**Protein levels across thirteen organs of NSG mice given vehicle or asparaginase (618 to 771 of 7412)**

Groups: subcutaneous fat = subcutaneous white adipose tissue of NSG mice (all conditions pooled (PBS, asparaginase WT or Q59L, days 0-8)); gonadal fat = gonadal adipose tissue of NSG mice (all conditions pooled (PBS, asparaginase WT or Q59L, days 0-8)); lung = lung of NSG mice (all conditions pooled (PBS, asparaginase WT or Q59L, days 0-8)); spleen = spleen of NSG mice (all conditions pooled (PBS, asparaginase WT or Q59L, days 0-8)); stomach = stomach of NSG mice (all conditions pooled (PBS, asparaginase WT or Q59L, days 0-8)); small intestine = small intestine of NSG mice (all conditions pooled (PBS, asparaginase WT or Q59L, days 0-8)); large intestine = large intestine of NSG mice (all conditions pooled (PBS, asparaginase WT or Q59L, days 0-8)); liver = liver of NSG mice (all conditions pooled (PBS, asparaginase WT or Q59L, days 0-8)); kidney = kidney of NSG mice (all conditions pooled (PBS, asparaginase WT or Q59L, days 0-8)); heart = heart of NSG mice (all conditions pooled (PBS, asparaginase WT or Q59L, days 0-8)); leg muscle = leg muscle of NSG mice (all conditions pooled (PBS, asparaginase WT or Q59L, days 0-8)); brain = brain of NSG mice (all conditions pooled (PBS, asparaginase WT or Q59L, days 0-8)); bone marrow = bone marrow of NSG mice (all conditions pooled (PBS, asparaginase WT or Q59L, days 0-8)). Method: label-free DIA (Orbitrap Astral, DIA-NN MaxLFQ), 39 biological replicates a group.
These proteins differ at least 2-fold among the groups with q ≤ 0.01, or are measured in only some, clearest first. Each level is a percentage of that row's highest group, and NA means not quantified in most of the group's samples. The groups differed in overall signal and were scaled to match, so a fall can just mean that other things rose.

| gene | protein | subcutaneous fat | gonadal fat | lung | spleen | stomach | small intestine | large intestine | liver | kidney | heart | leg muscle | brain | bone marrow |
| --- | --- | --- | --- | --- | --- | --- | --- | --- | --- | --- | --- | --- | --- | --- |
| Ezr | Ezrin | 4 | 12 | 40 | 13 | 89 | 36 | 44 | 4 | 100 | 19 | 3 | 11 | 19 |
| Tpk1 | Thiamine pyrophosphokinase 1 | 8 | 7 | 9 | 7 | 25 | 31 | 25 | 25 | 100 | NA | NA | 3 | 5 |
| Fbln5 | Fibulin-5 | 45 | 74 | 100 | 15 | 60 | 15 | 46 | 3 | 17 | 47 | 24 | 8 | 4 |
| Galm | Galactose mutarotase | 26 | 28 | 6 | 8 | 25 | 57 | 27 | 100 | 85 | 25 | 8 | 3 | 9 |
| Cd93 | Complement component C1q receptor | 15 | 14 | 100 | 12 | NA | NA | 3 | NA | 7 | 17 | NA | NA | 16 |
| Scrn2 | Secernin-2 | 7 | 6 | 9 | 3 | 7 | 18 | 9 | 21 | 100 | 19 | 29 | 5 | 4 |
| Diras2 | GTP-binding protein Di-Ras2 | NA | NA | NA | NA | 4 | NA | 3 | NA | NA | NA | NA | 100 | NA |
| Pkp2 | Plakophilin-2 | 3 | 6 | 14 | NA | 16 | 19 | 19 | 12 | 5 | 100 | NA | 4 | NA |
| Ndufa7 | NADH dehydrogenase [ubiquinone] 1 alpha subcomplex subunit 7 | 11 | 8 | 3 | 5 | 17 | 7 | 10 | 6 | 20 | 100 | 36 | 22 | 3 |
| Srr | Serine racemase | 7 | 8 | 10 | 5 | 4 | 5 | 4 | 18 | 16 | NA | NA | 100 | 3 |
| Coq6 | Ubiquinone biosynthesis monooxygenase COQ6, mitochondrial | 12 | 14 | 3 | 4 | 10 | 11 | 10 | 15 | 16 | 100 | 37 | 13 | 4 |
| Uqcrc1 | Cytochrome b-c1 complex subunit 1, mitochondrial | 16 | 15 | 6 | 3 | 20 | 4 | 16 | 15 | 30 | 100 | 43 | 25 | 4 |
| Sord | Sorbitol dehydrogenase | 8 | 9 | 4 | 4 | 6 | 13 | 15 | 100 | 92 | 10 | 3 | 4 | 4 |
| Slc27a1 | Long-chain fatty acid transport protein 1 | 85 | 100 | 5 | 4 | 5 | NA | 4 | NA | 3 | 14 | 14 | 10 | 4 |
| Aqp4 | Aquaporin-4 | NA | NA | NA | NA | 5 | NA | 20 | NA | 4 | NA | 3 | 100 | NA |
| Bdh2 | Dehydrogenase/reductase SDR family member 6 | 9 | 8 | NA | NA | 5 | NA | 4 | 11 | 100 | NA | NA | 3 | NA |
| Lsamp | Limbic system-associated membrane protein | NA | NA | NA | NA | 3 | NA | 3 | NA | NA | NA | NA | 100 | NA |
| Idh3b | Isocitrate dehydrogenase [NAD] subunit, mitochondrial | 12 | 14 | 6 | 4 | 15 | 11 | 12 | 3 | 19 | 100 | 67 | 43 | 4 |
| Chp1 | Calcineurin B homologous protein 1 | 81 | 100 | 8 | 4 | 18 | 25 | 14 | 13 | 19 | 9 | 12 | 14 | 3 |
| Zg16 | Zymogen granule membrane protein 16 | NA | NA | NA | NA | 3 | 5 | 100 | NA | NA | NA | NA | NA | NA |
| Epb42 | Protein 4.2 | 23 | 24 | 57 | 100 | 5 | 3 | 4 | 18 | 26 | 37 | 12 | 10 | 84 |
| Il1r1 | Interleukin-1 receptor type 1 | 32 | 35 | NA | 6 | 6 | NA | 3 | NA | NA | NA | 100 | 50 | NA |
| Slco2a1 | Solute carrier organic anion transporter family member 2A1 | 4 | 4 | 100 | 12 | 11 | NA | 4 | 5 | 3 | NA | NA | NA | NA |
| Tmem120a | Transmembrane protein 120A | 74 | 100 | 5 | 3 | 6 | 21 | 6 | 7 | 6 | NA | NA | 5 | 3 |
| Serpinb1a | Leukocyte elastase inhibitor A | 14 | 14 | 30 | 37 | 23 | 74 | 100 | 3 | 12 | 14 | 14 | 33 | 25 |
| Sfxn5 | Sideroflexin-5 | 13 | 10 | 5 | 3 | 5 | NA | 6 | 11 | 11 | NA | NA | 100 | 4 |
| Ptges3l | Putative protein PTGES3L | 4 | 4 | NA | NA | 5 | NA | 3 | NA | NA | 32 | 100 | NA | NA |
| Lamc1 | Laminin subunit gamma-1 | 82 | 100 | 89 | 3 | 51 | 18 | 21 | 3 | 14 | 79 | 19 | 10 | 3 |
| Tspan8 | Tetraspanin-8 | 3 | 4 | 67 | 7 | 100 | 54 | 79 | NA | 11 | NA | 14 | NA | 6 |
| Ethe1 | Persulfide dioxygenase ETHE1, mitochondrial | 4 | 3 | 4 | 6 | 20 | 7 | 100 | 18 | 36 | 30 | 9 | 6 | 6 |
| Echdc3 | Enoyl-CoA hydratase domain-containing protein 3, mitochondrial | 42 | 47 | 10 | NA | 15 | 9 | 15 | 88 | 58 | 100 | 18 | 3 | NA |
| Ces2a | Pyrethroid hydrolase Ces2a | NA | NA | NA | NA | 3 | 19 | 13 | 100 | NA | NA | NA | NA | NA |
| Serpinb6 | Serpin B6 | 34 | 22 | 25 | 38 | 16 | 17 | 33 | 3 | 5 | 35 | 100 | 7 | 21 |
| Oxld1 | Oxidoreductase-like domain-containing protein 1 | 7 | 7 | 3 | NA | 10 | 6 | 8 | 19 | 25 | 100 | 13 | 7 | NA |
| Cfd | Complement factor D | 89 | 100 | 10 | 12 | 6 | NA | 6 | 11 | 14 | 25 | 30 | 3 | 16 |
| Phyh | Phytanoyl-CoA dioxygenase, peroxisomal | 16 | 22 | 3 | NA | 24 | 13 | 9 | 100 | 79 | 29 | 9 | 5 | 4 |
| Mrc1 | Macrophage mannose receptor 1 | 100 | 37 | 17 | 30 | 15 | 8 | 17 | 16 | NA | 13 | 18 | 3 | 26 |
| Adam23 | Disintegrin and metalloproteinase domain-containing protein 23 | 4 | 3 | NA | 4 | NA | NA | NA | 5 | NA | NA | NA | 100 | NA |
| Ndufa9 | NADH dehydrogenase [ubiquinone] 1 alpha subcomplex subunit 9, mitochondrial | 11 | 12 | 4 | 6 | 18 | 4 | 12 | 11 | 18 | 100 | 30 | 34 | 6 |
| Cap2 | Adenylyl cyclase-associated protein 2 | 4 | 4 | 6 | 4 | 20 | 13 | 20 | NA | NA | 47 | 71 | 100 | 4 |
| Cat | Catalase | 71 | 68 | 17 | 8 | 5 | 13 | 6 | 90 | 100 | 22 | 9 | 4 | 9 |
| Calm1/Calm2/Calm3 | Calmodulin-1 | 66 | 63 | 46 | 4 | 33 | 39 | 47 | 51 | 54 | 37 | 68 | 100 | 4 |
| Golm1 | Golgi membrane protein 1 | NA | 7 | 7 | 10 | 54 | 58 | 100 | NA | NA | NA | NA | 4 | 7 |
| Speg | Striated muscle-specific serine/threonine-protein kinase | NA | NA | 5 | NA | 8 | 4 | 7 | NA | NA | 30 | 100 | 8 | 7 |
| G6pdx | Glucose-6-phosphate 1-dehydrogenase X | 65 | 100 | 20 | 35 | 30 | 9 | 13 | 4 | 6 | 6 | 8 | 13 | 58 |
| Cltb | Clathrin light chain B | 35 | 33 | 30 | 4 | 28 | 54 | 46 | 24 | 100 | 33 | 38 | 91 | 4 |
| Slc2a4 | Solute carrier family 2, facilitated glucose transporter member 4 | 50 | 48 | 4 | 5 | 39 | 8 | 16 | NA | 8 | 100 | 38 | 4 | 7 |
| Lgals7 | Galectin-7 | 1 | 6 | NA | NA | 100 | NA | NA | NA | NA | NA | NA | NA | NA |
| Ogdh | 2-oxoglutarate dehydrogenase complex component E1 | 10 | 10 | 6 | 4 | 12 | 6 | 9 | 4 | 18 | 100 | 42 | 10 | 4 |
| Cyp2d9 | Cytochrome P450 2D9 | NA | NA | NA | NA | NA | NA | NA | 100 | 4 | NA | NA | NA | NA |
| Ephx1 | Epoxide hydrolase 1 | 25 | 42 | 55 | 10 | 20 | 6 | 15 | 100 | 7 | 8 | 4 | 9 | 6 |
| Sgcd | Delta-sarcoglycan | 90 | 100 | 34 | 15 | 71 | NA | 40 | NA | NA | 74 | 23 | 4 | 7 |
| Prg2 | Bone marrow proteoglycan | NA | NA | 4 | 12 | 4 | 7 | 5 | NA | NA | NA | NA | NA | 100 |
| Sgca | Alpha-sarcoglycan | NA | NA | 4 | NA | NA | NA | NA | NA | NA | 100 | 30 | NA | NA |
| Tgm2 | Protein-glutamine gamma-glutamyltransferase 2 | 33 | 52 | 100 | 26 | 40 | 27 | 20 | 42 | 36 | 88 | 20 | 4 | 13 |
| Sfxn3 | Sideroflexin-3 | 16 | 13 | 39 | 14 | 59 | 7 | 20 | 4 | 14 | 5 | 10 | 100 | 6 |
| Dclk1 | Serine/threonine-protein kinase DCLK1 | 5 | 4 | 4 | 11 | 6 | 4 | 6 | NA | NA | NA | NA | 100 | 4 |
| Pdhx | Pyruvate dehydrogenase protein X component, mitochondrial | 17 | 18 | 4 | 4 | 9 | 4 | 5 | 13 | 16 | 100 | 51 | 25 | 4 |
| Pdia5 | Protein disulfide-isomerase A5 | 16 | 11 | 22 | 14 | 22 | 20 | 61 | 100 | 17 | 8 | 7 | 4 | 9 |
| Ndufa2 | NADH dehydrogenase [ubiquinone] 1 alpha subcomplex subunit 2 | 7 | 8 | NA | 5 | 5 | NA | 6 | 10 | 13 | 100 | 20 | 24 | 4 |
| Ddc | Aromatic-L-amino-acid decarboxylase | 6 | 4 | NA | 9 | 15 | 16 | 59 | 100 | 39 | 18 | NA | 38 | NA |
| Cmbl | Carboxymethylenebutenolidase homolog | 43 | 51 | 4 | 14 | 7 | 12 | 8 | 22 | 49 | 31 | 100 | 6 | 7 |
| Dlg2 | Disks large homolog 2 | NA | NA | NA | 4 | 8 | NA | 6 | NA | NA | NA | NA | 100 | 4 |
| Cubn | Cubilin | NA | NA | NA | NA | NA | 3 | NA | NA | 100 | NA | NA | NA | NA |
| Mcm7 | DNA replication licensing factor MCM7 | 4 | 5 | 7 | 72 | 10 | 13 | 19 | 4 | 4 | NA | NA | NA | 100 |
| Acy1 | Aminoacylase-1 | 7 | 6 | 5 | 4 | 13 | 25 | 11 | 29 | 100 | 21 | 14 | 14 | 6 |
| Maoa | Amine oxidase [flavin-containing] A | 16 | 16 | 19 | 7 | 13 | 76 | 100 | 7 | 7 | 4 | 6 | 25 | 4 |
| Aamdc | Mth938 domain-containing protein | 12 | 11 | 5 | 4 | 7 | 16 | 12 | 6 | 14 | 45 | 100 | 12 | 5 |
| Myh10 | Myosin-10 | 7 | 8 | 100 | 9 | 6 | 6 | 5 | 4 | 14 | 4 | NA | 33 | 5 |
| Cyb5a | Cytochrome b5 | 78 | 90 | 27 | 4 | 16 | 7 | 9 | 100 | 68 | 15 | 4 | 5 | 6 |
| Ugt1a7 | UDP-glucuronosyltransferase 1A7 | 6 | 9 | 4 | 5 | 13 | 5 | 18 | 100 | 10 | NA | NA | NA | 4 |
| Apoo | MICOS complex subunit Mic26 | 13 | 13 | 8 | 4 | 20 | NA | 9 | 7 | 19 | 100 | 35 | 34 | 4 |
| Mccc2 | Methylcrotonoyl-CoA carboxylase beta chain, mitochondrial | 81 | 80 | 10 | 4 | 34 | 13 | 13 | 36 | 55 | 100 | 24 | 11 | 4 |
| Ces1b | Carboxylic ester hydrolase | 100 | 59 | 32 | 12 | 9 | 23 | 20 | 29 | 47 | 38 | 24 | 4 | 22 |
| Atp5f1c | ATP synthase F(1) complex subunit gamma, mitochondrial | 9 | 10 | 4 | 4 | 17 | 6 | 11 | 14 | 21 | 100 | 42 | 21 | 4 |
| Alpl | Alkaline phosphatase, tissue-nonspecific isozyme | 8 | 9 | 4 | NA | 4 | 6 | 4 | 4 | 100 | 13 | 8 | 8 | 7 |
| Gstp1 | Glutathione S-transferase P 1 | 10 | 12 | 14 | 7 | 15 | 4 | 14 | 100 | 8 | 17 | 24 | 13 | 5 |
| Rtn1 | Reticulon-1 | 6 | 4 | 6 | 4 | 4 | 4 | 4 | NA | NA | NA | NA | 100 | NA |
| Lad1 | Ladinin-1 | NA | NA | 4 | NA | 35 | 80 | 48 | 12 | 100 | NA | NA | NA | NA |
| Cdh2 | Cadherin-2 | 5 | NA | 5 | 5 | 5 | 4 | 6 | 33 | 9 | 100 | NA | 54 | 6 |
| Aldh4a1 | Delta-1-pyrroline-5-carboxylate dehydrogenase, mitochondrial | 25 | 25 | 12 | 6 | 17 | 4 | 10 | 86 | 100 | 98 | 33 | 8 | 6 |
| Slc25a12 | Electrogenic aspartate/glutamate antiporter SLC25A12, mitochondrial | 5 | 4 | 10 | 9 | 24 | 9 | 13 | 7 | 15 | 99 | 92 | 100 | 11 |
| Ftl1 | Ferritin light chain 1 | 100 | 41 | 19 | 95 | 8 | NA | 8 | 55 | 12 | 22 | 14 | 4 | 98 |
| Itgam | Integrin alpha-M | 15 | 6 | 12 | 20 | 4 | 5 | 4 | NA | NA | NA | NA | 4 | 100 |
| Cryzl2 | Quinone oxidoreductase-like protein 2 | 13 | 18 | 4 | 9 | 5 | NA | 4 | 10 | 100 | 7 | NA | 8 | 6 |
| Prnp | Major prion protein | 29 | 22 | 10 | 7 | 16 | NA | 20 | NA | 4 | 14 | 15 | 100 | NA |
| Nptn | Neuroplastin | 23 | 25 | 16 | 11 | 18 | 4 | 14 | 4 | 8 | 6 | 7 | 100 | 10 |
| Atp2b3 | Calcium-transporting ATPase | NA | NA | NA | NA | NA | NA | 4 | NA | NA | NA | NA | 100 | NA |
| Lgals8 | Galectin-8 | 4 | NA | NA | 6 | 5 | 100 | 6 | 5 | NA | NA | NA | NA | 5 |
| Lcp1 | Plastin-2 | 21 | 14 | 39 | 80 | 12 | 7 | 9 | 14 | 6 | 4 | 6 | 4 | 100 |
| Col8a1 | Collagen alpha-1(VIII) chain | NA | NA | NA | NA | 5 | NA | 4 | 100 | NA | NA | NA | NA | NA |
| Cox6a2 | Cytochrome c oxidase subunit 6A2, mitochondrial | NA | NA | NA | NA | NA | NA | NA | NA | NA | 100 | 31 | NA | 4 |
| Ahsp | Alpha-hemoglobin-stabilizing protein | 13 | 14 | 31 | 100 | NA | NA | NA | 9 | 20 | 42 | 7 | 4 | 81 |
| Pde1b | Dual specificity calcium/calmodulin-dependent 3',5'-cyclic nucleotide phosphodiesterase 1B | 5 | 4 | 4 | 6 | 11 | NA | 7 | NA | NA | NA | NA | 100 | NA |
| Macrod1 | ADP-ribose glycohydrolase MACROD1 | NA | 8 | 9 | 8 | 14 | NA | 4 | NA | NA | 100 | 72 | 9 | 11 |
| Krt7 | Keratin, type II cytoskeletal 7 | NA | 16 | 98 | 4 | 31 | 41 | 77 | 5 | 36 | 6 | NA | 100 | NA |
| Gpat3 | Glycerol-3-phosphate acyltransferase 3 | 72 | 100 | 4 | NA | 6 | 20 | 7 | 12 | NA | 4 | 8 | 4 | NA |
| Itpka | Inositol-trisphosphate 3-kinase A | NA | NA | 4 | NA | 6 | NA | 4 | NA | NA | NA | NA | 100 | NA |
| Dpyd | Dihydropyrimidine dehydrogenase [NADP(+)] | 10 | 10 | NA | NA | 6 | 48 | 19 | 100 | 26 | 11 | NA | 4 | NA |
| Gchfr | GTP cyclohydrolase 1 feedback regulatory protein | 19 | 33 | 6 | NA | NA | NA | NA | 100 | 13 | 4 | NA | 5 | NA |
| Rab3c | Ras-related protein Rab-3C | 4 | NA | NA | NA | 6 | NA | 4 | NA | NA | 5 | NA | 100 | NA |
| Ilk | Scaffold protein ILK | 26 | 30 | 100 | 46 | 59 | 5 | 40 | 4 | 13 | 15 | 7 | 6 | 31 |
| Arg2 | Arginase-2, mitochondrial | 17 | 11 | 7 | 8 | 23 | 100 | 27 | 13 | 25 | NA | NA | NA | 4 |
| Add2 | Beta-adducin | 7 | 6 | 11 | 17 | 4 | NA | 4 | 5 | 6 | 10 | 5 | 100 | 14 |
| Cd200 | OX-2 membrane glycoprotein | 29 | 36 | 25 | 14 | 19 | NA | 16 | NA | 13 | 19 | 11 | 100 | 4 |
| Tspyl1 | Testis-specific Y-encoded-like protein 1 | NA | 6 | 4 | 7 | 7 | 100 | 7 | 28 | 21 | NA | NA | 7 | NA |
| Sirt2 | NAD-dependent protein deacetylase sirtuin-2 | 9 | 8 | 9 | 6 | 10 | 4 | 6 | 8 | 6 | 6 | 10 | 100 | 5 |
| Decr1 | 2,4-dienoyl-CoA reductase [(3E)-enoyl-CoA-producing], mitochondrial | 26 | 31 | 8 | 4 | 11 | 6 | 9 | 24 | 25 | 100 | 27 | 5 | 4 |
| Xdh | Xanthine dehydrogenase/oxidase | 95 | 100 | 69 | 20 | 17 | 35 | 10 | 32 | 8 | 42 | 28 | 4 | 26 |
| Atp5if1 | ATPase inhibitor, mitochondrial | 5 | 4 | NA | 23 | 13 | NA | 15 | 7 | 44 | 100 | NA | 16 | 22 |
| Ppp3r1 | Calcineurin subunit B type 1 | 11 | 11 | 7 | 4 | 7 | 11 | 10 | 7 | 7 | 15 | 34 | 100 | 5 |
| Sec14l4 | SEC14-like protein 4 | 4 | 4 | 39 | NA | 22 | NA | NA | 100 | NA | NA | NA | NA | NA |
| Ctse | Cathepsin E | 4 | NA | NA | 40 | 100 | NA | 10 | NA | NA | 4 | NA | NA | 45 |
| Lrp5 | Low-density lipoprotein receptor-related protein 5 | NA | 5 | 4 | NA | 8 | NA | NA | 28 | 100 | NA | NA | NA | NA |
| Ndufa8 | NADH dehydrogenase [ubiquinone] 1 alpha subcomplex subunit 8 | 14 | 14 | 5 | 4 | 20 | 14 | 15 | 16 | 26 | 100 | 31 | 30 | 4 |
| Acss1 | Acetyl-coenzyme A synthetase 2-like, mitochondrial | 4 | 4 | 12 | 8 | 15 | 7 | 16 | NA | 35 | 100 | 5 | 5 | 7 |
| Gas2 | Growth arrest-specific protein 2 | NA | NA | NA | NA | NA | NA | NA | 21 | 100 | NA | NA | 4 | NA |
| Lbr | Delta(14)-sterol reductase LBR | 15 | 15 | 63 | 68 | 25 | 32 | 22 | 8 | 12 | 9 | NA | 4 | 100 |
| Atp5f1a | ATP synthase F(1) complex subunit alpha, mitochondrial | 11 | 12 | 5 | 4 | 15 | 5 | 11 | 19 | 20 | 100 | 45 | 19 | 4 |
| Isca2 | Iron-sulfur cluster assembly 2 homolog, mitochondrial | 16 | 16 | 4 | 5 | 7 | NA | 9 | 26 | 22 | 100 | 38 | 18 | 6 |
| Ces1 | Liver carboxylesterase 1 | 76 | 100 | 9 | NA | 4 | 9 | 21 | 33 | NA | NA | NA | NA | 6 |
| Dhfr | Dihydrofolate reductase | 9 | 12 | 11 | 39 | 18 | 20 | 30 | 45 | 100 | 6 | NA | 4 | 57 |
| Prdx1 | Peroxiredoxin-1 | 60 | 74 | 44 | 44 | 42 | 4 | 47 | 100 | 75 | 61 | 67 | 28 | 35 |
| Ndufa12 | NADH dehydrogenase [ubiquinone] 1 alpha subcomplex subunit 12 | 10 | 11 | 5 | 5 | 23 | 4 | 16 | 4 | 21 | 100 | 28 | 29 | 5 |
| Atp2b1 | Plasma membrane calcium-transporting ATPase 1 | 11 | 10 | 27 | 12 | 16 | 12 | 19 | 4 | 8 | 6 | 8 | 100 | 9 |
| Fabp5 | Fatty acid-binding protein 5 | 100 | 78 | 46 | 16 | 47 | 4 | 5 | 29 | 6 | 27 | 14 | 27 | 30 |
| Ndufa10 | NADH dehydrogenase [ubiquinone] 1 alpha subcomplex subunit 10, mitochondrial | 11 | 12 | 4 | 4 | 19 | 6 | 12 | 13 | 22 | 100 | 39 | 23 | 4 |
| Itih5 | Inter-alpha-trypsin inhibitor heavy chain H5 | 59 | 100 | 8 | 8 | 52 | 23 | 36 | 4 | 36 | 13 | 35 | 17 | 15 |
| Prkce | Protein kinase C epsilon type | 8 | 9 | 13 | NA | 6 | 5 | 5 | NA | 4 | NA | NA | 100 | NA |
| Coq10a | Coenzyme Q-binding protein COQ10 homolog B, mitochondrial | 8 | 7 | 8 | NA | 13 | NA | NA | 4 | 7 | 100 | 34 | 10 | 9 |
| Slc25a3 | Solute carrier family 25 member 3 | 10 | 10 | 9 | 9 | 31 | 4 | 16 | 10 | 17 | 100 | 29 | 38 | 9 |
| Phkb | Phosphorylase b kinase regulatory subunit beta | 9 | 9 | 6 | 7 | 6 | 4 | 5 | 10 | 6 | 10 | 100 | 11 | 13 |
| Agpat2 | 1-acyl-sn-glycerol-3-phosphate acyltransferase beta | 79 | 100 | NA | 4 | 6 | 25 | 5 | 10 | NA | NA | NA | NA | 11 |
| Septin6 | Septin-6 | 6 | 5 | 5 | 12 | 21 | 10 | 18 | NA | 4 | 8 | NA | 100 | 12 |
| Sh3glb2 | Endophilin-B2 | 51 | 59 | 12 | 8 | 15 | 4 | 11 | 7 | 8 | 16 | 7 | 100 | 6 |
| Dpep1 | Dipeptidase 1 | 62 | 39 | 94 | 4 | 6 | 11 | 9 | NA | 100 | 22 | 12 | NA | 14 |
| Plcb1 | 1-phosphatidylinositol 4,5-bisphosphate phosphodiesterase beta-1 | 12 | 11 | 8 | 4 | 6 | 4 | 8 | 7 | 15 | 7 | NA | 100 | NA |
| Serpinh1 | Serpin H1 | 100 | 71 | 44 | 14 | 40 | 21 | 34 | 7 | 18 | 29 | 19 | 4 | 13 |
| Tspan2 | Tetraspanin-2 | NA | NA | 7 | NA | 5 | NA | 4 | NA | NA | NA | NA | 100 | NA |
| Akr1c14 | 3-alpha-hydroxysteroid dehydrogenase type 1 | 4 | NA | 31 | NA | 25 | 10 | 27 | 100 | 62 | NA | NA | NA | NA |
| Lpl | Lipoprotein lipase | 90 | 100 | 12 | 4 | 14 | NA | 4 | 5 | 9 | 96 | 14 | NA | 7 |
| Tppp3 | Tubulin polymerization-promoting protein family member 3 | 41 | 27 | 100 | 10 | 47 | NA | 76 | NA | 4 | 24 | 49 | 36 | 5 |
| Palld | Palladin | 15 | 14 | 24 | 30 | 93 | 65 | 100 | 12 | 18 | 35 | 20 | 4 | 6 |
| Myl9 | Myosin regulatory light polypeptide 9 | 19 | 16 | 29 | 6 | 79 | 60 | 100 | 7 | 20 | 11 | 8 | 6 | 4 |
| Cisd1 | CDGSH iron-sulfur domain-containing protein 1 | 22 | 24 | 7 | 4 | 17 | 4 | 7 | 18 | 55 | 100 | 29 | 67 | 4 |
| Csrp3 | Cysteine and glycine-rich protein 3 | NA | NA | NA | NA | NA | NA | NA | NA | NA | 100 | 4 | NA | NA |
| Myh9 | Myosin-9 | 22 | 22 | 100 | 58 | 40 | 35 | 39 | 15 | 28 | 7 | 4 | 7 | 76 |
| Pdxdc1 | Pyridoxal-dependent decarboxylase domain-containing protein 1 | 8 | 10 | 10 | 8 | 24 | 21 | 100 | 11 | 9 | 4 | NA | 6 | 7 |
| Gls | Glutaminase kidney isoform, mitochondrial | 4 | 4 | 6 | 8 | 7 | 7 | 11 | NA | 16 | 7 | 6 | 100 | 6 |
| Slc4a2 | Anion exchange protein 2 | 4 | 5 | 12 | 4 | 100 | 5 | 9 | 5 | 4 | 10 | NA | 8 | 5 |
| Pygb | Glycogen phosphorylase, brain form | 45 | 47 | 29 | 25 | 71 | 27 | 88 | 4 | 10 | 100 | 10 | 85 | 13 |
| Akr1b1 | Aldo-keto reductase family 1 member B1 | 29 | 25 | 20 | 19 | 15 | 11 | 18 | 4 | 15 | 80 | 100 | 12 | 19 |
| Cbr3 | Carbonyl reductase [NADPH] 3 | 41 | 58 | 26 | 27 | 100 | 11 | 17 | 4 | 5 | 8 | 8 | 33 | 15 |
| Slc25a22 | Mitochondrial glutamate carrier 1 | 16 | 14 | 4 | 5 | 8 | NA | 5 | 18 | 6 | 9 | 11 | 100 | 4 |